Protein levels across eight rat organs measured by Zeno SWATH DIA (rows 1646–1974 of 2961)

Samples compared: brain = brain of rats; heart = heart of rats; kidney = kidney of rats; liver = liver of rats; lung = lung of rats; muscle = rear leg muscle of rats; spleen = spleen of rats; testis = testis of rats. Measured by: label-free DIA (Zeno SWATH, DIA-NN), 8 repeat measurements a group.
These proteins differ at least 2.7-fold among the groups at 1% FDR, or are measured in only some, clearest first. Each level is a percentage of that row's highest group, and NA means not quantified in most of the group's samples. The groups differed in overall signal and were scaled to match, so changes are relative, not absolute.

gene name	brain	heart	kidney	liver	lung	muscle	spleen	testis
Nln	61	35	60	100	39	54	62	26
Rpl9	27	37	48	100	44	46	68	51
Pi4ka	100	38	21	22	32	67	21	28
Acot12	NA	NA	9	100	NA	NA	NA	NA
Aarsd1	32	100	53	31	23	73	32	23
Scarb2	42	33	33	45	100	33	87	27
Rpl23	28	27	47	100	40	46	63	48
Lamp2	24	29	100	100	79	NA	59	71
RMISv2	29	64	27	40	44	100	34	22
Derpc	18	40	22	35	27	100	47	26
Dnajb6	84	52	22	19	38	NA	25	100
Crk	100	78	62	31	78	60	48	27
Adhfe1	7	14	46	100	NA	NA	NA	NA
Exoc5	100	NA	58	16	49	NA	36	60
Rps11	27	36	51	100	45	57	77	50
Srr	100	NA	23	62	16	NA	20	11
Adh5	49	40	49	100	44	52	27	49
Ca4	17	27	17	NA	100	17	NA	NA
Txn	37	68	100	89	88	46	80	27
Skap2	NA	NA	9	15	23	NA	100	11
Eef1d	27	51	47	86	42	100	79	73
Qki	81	77	30	27	100	30	82	74
Cybc1	19	NA	18	17	47	NA	100	13
Erlin2	27	50	64	50	32	38	30	100
Eml2	43	39	45	27	100	32	39	34
Pycr2	38	NA	14	NA	19	NA	35	100
Slc34a1	NA	NA	100	8	47	NA	NA	NA
Ifi30	NA	NA	15	27	15	NA	100	NA
Tes	20	19	24	14	90	NA	50	100
Prps1	100	30	37	28	29	36	60	60
Ube2d2b	52	28	31	27	39	100	36	72
Rnase4	17	NA	100	29	20	NA	17	7
Hdgf	30	28	49	51	84	28	100	77
Pklr	2	NA	20	100	2	NA	3	NA
Tomm40	100	92	78	53	24	69	28	43
Enpp3	NA	31	100	79	9	15	NA	8
Psmf1	41	31	33	67	44	28	100	70
Cpa3	NA	42	NA	NA	70	100	NA	15
Surf1	37	100	38	45	25	NA	NA	13
Pxn	12	58	93	30	100	39	65	44
Rpl13a	37	28	54	100	58	68	61	63
Emd	39	56	28	32	93	34	100	24
Ei24	20	NA	20	100	23	NA	16	16
Rnf123	32	62	13	NA	19	100	32	51
Taf9	NA	NA	16	NA	23	NA	53	100
Prkca	100	NA	15	11	31	NA	35	11
Apob	8	25	13	100	18	11	17	13
Tpd52l2	54	40	67	37	55	32	100	28
Hnrnph1	54	34	52	39	74	28	93	100
Rps8	28	36	51	100	43	49	69	46
Prep	95	34	28	33	54	100	41	55
Dpcd	8	NA	7	NA	NA	NA	11	100
Calb1	23	NA	100	NA	NA	NA	NA	13
Adprh	79	42	24	22	47	42	100	61
Igf1	NA	NA	16	100	NA	NA	NA	8
Maip1	37	100	57	62	14	35	16	27
Rpl10	28	35	47	100	42	44	63	47
Niban1	NA	37	18	14	100	30	48	88
Gprc5c	NA	NA	100	9	NA	NA	NA	NA
Rps6	28	44	46	100	45	53	76	45
Rps29	21	37	34	100	24	44	71	31
Fcn1	NA	26	16	13	NA	NA	100	10
Txndc12	38	53	45	69	63	28	51	100
Ppp1r14a	41	NA	NA	19	100	NA	17	9
Rgcc	NA	17	10	NA	100	NA	41	NA
Slc2a1	100	NA	19	NA	NA	NA	3	5
Rps3a	29	40	46	100	38	51	72	44
Slc44a1	100	NA	17	NA	38	NA	19	12
Rps4x	29	32	50	100	43	47	66	43
Crabp1	11	NA	14	NA	NA	NA	NA	100
Nme2	74	100	70	51	30	93	29	42
Dtnb	58	100	20	NA	27	98	NA	NA
Lzic	34	100	29	29	41	62	73	89
Atp2a3	NA	NA	13	NA	40	37	100	NA
Phf11	NA	NA	NA	11	13	NA	100	NA
Prdx2	88	100	40	29	64	56	78	59
Stat5b	25	45	30	62	100	79	89	18
Rps2	29	34	48	100	40	57	70	47
Eif2s1	33	29	41	56	45	57	54	100
Chchd6	100	NA	25	65	13	NA	21	96
Ube2b	22	88	17	NA	21	100	34	73
Pno1	27	64	11	22	29	100	37	35
Prepl	100	49	NA	NA	14	66	NA	10
Cr1l	21	35	45	48	100	28	89	37
Ero1a	79	42	28	93	62	18	49	100
Vapb	76	100	40	50	31	96	29	29
Eif4a2	69	29	47	50	53	67	44	100
Cep43	NA	NA	NA	NA	NA	100	NA	8
Prnp	100	12	NA	NA	6	11	NA	10
Cd200	100	NA	10	NA	11	NA	13	NA
ifitm3	NA	45	31	36	78	NA	100	25
Bbox1	NA	NA	NA	100	NA	NA	NA	9
Ptk2b	100	52	10	NA	20	NA	51	NA
Ica1l	32	NA	17	NA	NA	NA	16	100
Dnaja2	77	64	42	42	29	67	49	100
Mrps31	21	100	63	46	NA	52	29	37
Urod	26	38	48	74	42	59	100	48
Fdft1	13	NA	12	100	9	NA	NA	39
Kars1	30	29	31	47	36	39	49	100
Pex5l	100	NA	NA	NA	NA	NA	NA	7
Aldh1a3	91	21	30	50	100	NA	12	16
Rpl34	30	28	53	100	48	45	61	55
S100a8	NA	2	<1	2	45	NA	100	16
Pip5k1c	100	NA	3	NA	7	NA	6	3
Casp1	NA	NA	8	12	50	NA	100	7
Lbr	NA	32	23	13	72	15	100	38
Kif5c	100	NA	NA	NA	NA	NA	NA	5
Arfgap1	100	16	38	29	9	NA	18	10
Eef1a1	41	30	61	100	64	76	60	85
Trdn	NA	14	NA	NA	NA	100	NA	NA
Bin2	NA	NA	NA	NA	17	NA	100	14
Rpl14	30	33	51	100	49	54	73	58
Khk	NA	NA	69	100	8	NA	NA	NA
Rab3b	100	NA	NA	NA	8	NA	NA	NA
Capzb	68	45	36	30	56	100	80	41
Rpl18	35	30	51	100	54	64	73	65
Fgf1	4	100	8	NA	13	NA	10	NA
Sfxn5	100	NA	7	6	NA	NA	NA	NA
Pdcl3	38	52	33	22	66	100	55	28
Camk1	100	NA	13	17	42	NA	18	8
Lima1	17	37	53	79	42	NA	100	19
Stk39	54	17	17	NA	20	16	21	100
Pacc1	NA	NA	3	NA	NA	NA	NA	100
Rack1	37	30	53	100	53	60	58	65
Cdk5rap3	32	75	34	90	50	30	75	100
Dcx	85	NA	NA	NA	9	NA	29	100
Rpl26	31	30	48	100	45	50	54	53
Sec11a	22	NA	28	55	82	NA	50	100
Tinagl1	19	NA	100	18	65	NA	58	17
Sars1	100	30	56	84	47	52	62	58
Memo1	26	63	35	48	32	100	55	62
Ube2d2	78	44	20	19	31	NA	25	100
Mat2b	100	37	84	38	46	30	60	41
Rps13	33	31	50	100	45	54	62	52
Crkl	63	94	51	41	72	76	100	31
Llgl1	100	NA	9	NA	34	NA	16	9
Ppat	25	100	43	77	35	87	72	36
Rps15a	42	31	53	100	59	56	62	69
Begain	6	NA	NA	NA	NA	100	NA	NA
Ephb1	100	NA	8	NA	17	NA	NA	NA
Mlip	6	100	NA	NA	NA	40	NA	NA
Hnrnpdl	68	46	34	26	46	35	88	100
Cdv3	43	81	46	100	31	34	88	64
Ppid	100	31	35	48	44	45	63	54
Snx1	59	24	80	33	81	25	100	54
Eif4e	38	31	35	41	33	56	51	100
Rasa1	77	26	21	20	43	NA	50	100
Abr	100	NA	5	NA	12	NA	11	NA
Rmdn2	13	NA	30	100	29	NA	NA	21
Dcakd	52	96	83	100	41	NA	23	98
Dnajc2	15	53	35	35	32	NA	99	100
Prkaa1	50	68	58	56	85	56	100	19
Rps25	31	43	52	100	46	53	79	49
Fmo5	NA	NA	12	100	6	NA	NA	1
Oga	100	28	28	18	28	16	33	30
Emc2	56	43	62	100	41	76	29	27
Kynu	NA	NA	23	100	NA	NA	3	NA
Fads2	12	NA	NA	100	NA	NA	NA	55
Rpl35	33	31	51	100	51	60	58	55
Cdc42	100	32	57	35	95	31	76	35
Pcnp	26	52	45	57	49	29	100	63
Rps16	35	31	51	100	52	56	56	60
Ppp1r1b	100	NA	5	NA	NA	NA	NA	NA
L1cam	100	NA	4	NA	NA	NA	30	NA
Sgta	100	54	83	60	31	74	69	70
Bhmt2	NA	NA	22	100	NA	NA	NA	NA
Rps7	31	33	49	100	44	43	63	51
Nudt9	38	25	24	27	20	33	24	100
Ppip5k1	31	NA	20	19	NA	NA	33	100
Ccdc50	19	31	25	36	34	31	100	25
Map4	38	99	33	32	100	60	56	33
ProCal	33	67	30	43	46	100	36	25
P20762	50	100	22	12	79	62	15	62
Ufm1	41	19	60	100	33	NA	50	24
Puf60	46	32	39	34	58	28	73	100
Rab1A	100	32	77	48	75	33	41	65
Ddb1	61	32	34	46	42	66	35	100
Rps3	35	32	53	100	54	58	64	59
St13	37	32	74	66	36	45	45	100
Arcn1	44	32	89	100	89	34	76	89
Fkbp9	NA	49	100	32	88	38	71	94
Ncs1	100	NA	8	NA	NA	NA	NA	NA
Them6	100	NA	15	15	17	NA	22	NA
Phka1	3	NA	NA	4	NA	100	NA	NA
Rpl4	32	35	52	100	42	55	57	52
Lnpep	28	100	30	NA	49	49	86	59
Mrrf	25	100	43	37	NA	NA	32	12
Rpl18a	42	29	59	100	72	73	64	85
Rab10	100	30	34	33	40	55	50	22
Vcpip1	87	26	26	38	31	NA	68	100
Zc3h18	12	NA	26	24	34	NA	100	55
Nt5e	23	100	85	89	20	77	33	87
Fbxo30	14	85	23	32	20	NA	50	100
Wars1	77	36	43	32	100	43	65	62
Ddx21	7	9	14	20	27	NA	100	16
Tmem43	13	17	19	NA	100	44	41	62
Cops2	71	41	41	33	36	71	33	100
Os9	20	NA	21	100	18	NA	39	57
Slc12a4	95	NA	43	NA	100	NA	NA	15
Ppm1a	84	84	37	100	33	66	37	36
Pgam5	100	NA	46	43	23	NA	35	60
Tmem33	100	NA	53	65	43	NA	16	22
Srsf9	NA	NA	25	15	31	NA	39	100
Ampd2	100	33	49	78	43	NA	98	57
Shroom2	100	NA	17	11	27	NA	NA	63
Ctps2	14	100	16	9	13	NA	18	21
Renbp	24	NA	100	NA	36	NA	51	16
Tsc22d1	100	20	40	22	39	19	38	81
Ift22	15	NA	4	NA	7	NA	NA	100
Abcc2	NA	NA	7	100	NA	NA	NA	NA
Eif5	63	50	43	77	43	33	100	87
Rpl30	35	33	51	100	50	45	58	69
Snf8	17	43	17	18	21	100	16	14
Psmb8	23	NA	20	78	77	NA	100	30
Abat	100	NA	38	37	NA	NA	NA	20
Gnb4	100	NA	NA	NA	36	NA	20	NA
Acad11	12	NA	25	100	5	NA	9	23
Trafd1	NA	25	13	15	18	NA	32	100
Taok3	89	NA	25	80	51	NA	100	63
Dcps	34	31	33	25	64	NA	100	50
Psmd2	55	33	41	52	45	53	41	100
Stoml2	54	54	79	100	22	42	39	43
Smndc1	16	NA	21	23	29	NA	100	78
Trappc1	100	43	45	20	67	50	50	84
Speg	6	65	NA	NA	NA	100	NA	4
Pdilt	NA	NA	NA	NA	NA	NA	2	100
Cops4	73	43	40	34	39	59	41	100
Serpinb1a	14	NA	78	12	91	53	100	9
Specc1l	12	NA	15	NA	100	NA	27	NA
Slc8a1	99	100	20	NA	NA	NA	14	NA
Stip1	71	46	39	53	34	53	70	100
Rock1	27	90	48	61	95	NA	100	25
Kif27	100	NA	16	15	NA	NA	NA	54
Pank4	52	82	26	NA	23	100	24	29
Smu1	39	25	40	30	62	22	72	100
Sarg	NA	NA	14	NA	100	NA	NA	NA
Ctbs	NA	NA	49	100	42	NA	47	15
Madd	100	NA	NA	NA	6	NA	NA	4
Fyttd1	11	NA	8	13	8	22	NA	100
Smarce1	22	40	31	26	40	NA	100	42
Sel1l	36	NA	25	100	35	NA	32	52
Adam10	34	NA	32	NA	100	NA	56	17
P81828	NA	NA	10	100	NA	NA	NA	NA
Chid1	42	34	18	75	21	NA	21	100
Cdk16	65	37	60	68	66	25	89	100
Vps29	100	30	94	69	69	27	40	60
Spn	NA	NA	NA	NA	5	NA	100	NA
Pds5b	23	40	44	48	98	NA	100	65
Zng1	10	NA	11	NA	7	NA	11	100
Dnmt1	NA	NA	11	NA	29	NA	100	21
Stx12	89	71	38	34	67	NA	100	89
Tmed2	27	31	53	91	55	32	26	100
Acsm2	NA	NA	100	6	NA	NA	NA	NA
Arf2	100	15	21	15	35	16	15	39
Slc23a1	NA	NA	100	8	NA	NA	NA	NA
Fip1l1	NA	NA	22	26	26	NA	100	82
Hexb	33	15	100	32	19	17	19	15
RT1-Ba	NA	NA	13	14	17	NA	100	NA
Pgls	34	49	38	64	41	38	100	49
Ltbp1	NA	NA	19	NA	52	NA	100	31
Sec13	33	28	65	100	57	39	47	52
Pds5a	23	NA	34	39	69	NA	100	61
Raver1	NA	19	23	12	37	NA	100	59
Arf4	55	18	100	52	97	35	54	100
Rab3gap2	100	NA	23	25	29	NA	35	59
Copb2	45	34	83	87	100	33	65	98
Aox2	NA	NA	NA	100	NA	NA	16	5
Mylk2	NA	18	NA	NA	NA	100	NA	NA
Gapdhs	NA	NA	NA	NA	NA	8	NA	100
Sh3bp1	8	NA	11	NA	16	NA	100	NA
Fmo4	NA	NA	100	8	NA	NA	NA	NA
Naxe	56	74	50	75	40	57	34	100
Glod4	84	63	74	56	65	35	100	79
A1cf	NA	NA	24	100	NA	NA	NA	12
Kif3c	35	NA	17	NA	22	NA	41	100
Psmd13	64	35	47	57	48	61	41	100
Ptbp2	14	NA	77	75	90	NA	NA	100
Arpp19	100	89	32	43	39	73	93	43
Psmb4	52	32	45	67	53	55	66	100
Prpf19	39	30	38	37	52	31	75	100
Ddx1	57	35	58	50	44	52	47	100
Itpr2	18	100	16	24	10	31	11	9
Rad50	32	70	24	40	34	100	46	38
Fbxw5	NA	NA	11	14	NA	NA	NA	100
Kif5a	100	NA	87	NA	92	NA	65	23
Agfg1	81	41	29	30	73	NA	72	100
Rbm10	25	NA	38	53	48	NA	100	22
Thtpa	100	23	30	45	20	33	NA	24
Rab9a	28	21	64	100	44	NA	43	28
Slc38a3	100	NA	21	81	NA	NA	NA	NA
Camkk2	100	NA	NA	NA	7	NA	NA	NA
Eif3i	36	36	54	77	50	46	74	100
Khdrbs1	58	42	53	36	51	36	86	100
Eif3e	48	32	49	59	65	50	62	100
Pip4k2b	100	NA	5	NA	13	26	NA	NA
Phactr1	100	NA	18	NA	17	NA	NA	8
Hemgn	NA	NA	NA	NA	NA	NA	100	15
Cfdp1	21	NA	23	22	34	NA	100	36
Lhpp	100	NA	86	100	23	NA	NA	26
Rps18	36	36	59	100	55	61	65	62
Hint1	57	100	87	91	36	100	53	93
Ecsit	31	100	47	63	23	60	15	17
Aimp2	26	34	37	44	31	46	48	100
Rps9	59	36	71	100	81	90	60	90
Rpl35a	51	36	61	100	82	65	75	72
Myo1d	91	14	59	22	100	NA	19	15
Rps10	34	36	52	100	52	45	73	57
RT-Kit-WR	34	62	32	45	48	100	37	26
Ilf3	29	21	22	16	27	14	46	100
Preb	34	29	66	100	39	80	42	47
Dync1i2	78	84	73	35	94	91	70	100
Alkbh3	NA	100	NA	18	NA	86	24	26
Slc30a1	83	NA	72	100	34	NA	56	30
Nucb1	41	53	90	77	47	36	100	48
Tmem163	100	NA	NA	NA	10	NA	NA	NA
Gripap1	100	53	26	22	35	NA	57	21
Ube2n	100	48	44	36	54	70	72	83
Dnai1	53	NA	NA	NA	NA	NA	100	15
Copg2	4	20	4	6	4	100	5	10
Nudt4	28	49	28	9	100	NA	17	39
Rars1	44	37	53	52	54	99	55	100
Srsf6	23	18	49	29	51	NA	100	71
Homer3	16	39	26	NA	100	NA	67	20
Sfr1	24	23	31	25	44	NA	100	63
Tiprl	82	100	34	27	37	67	53	86
Eif2s3	37	52	63	100	58	71	75	70
Slc27a5	NA	NA	10	100	6	NA	NA	4
Mrpl10	40	100	75	40	NA	61	21	31
Lyar	NA	NA	NA	NA	NA	NA	14	100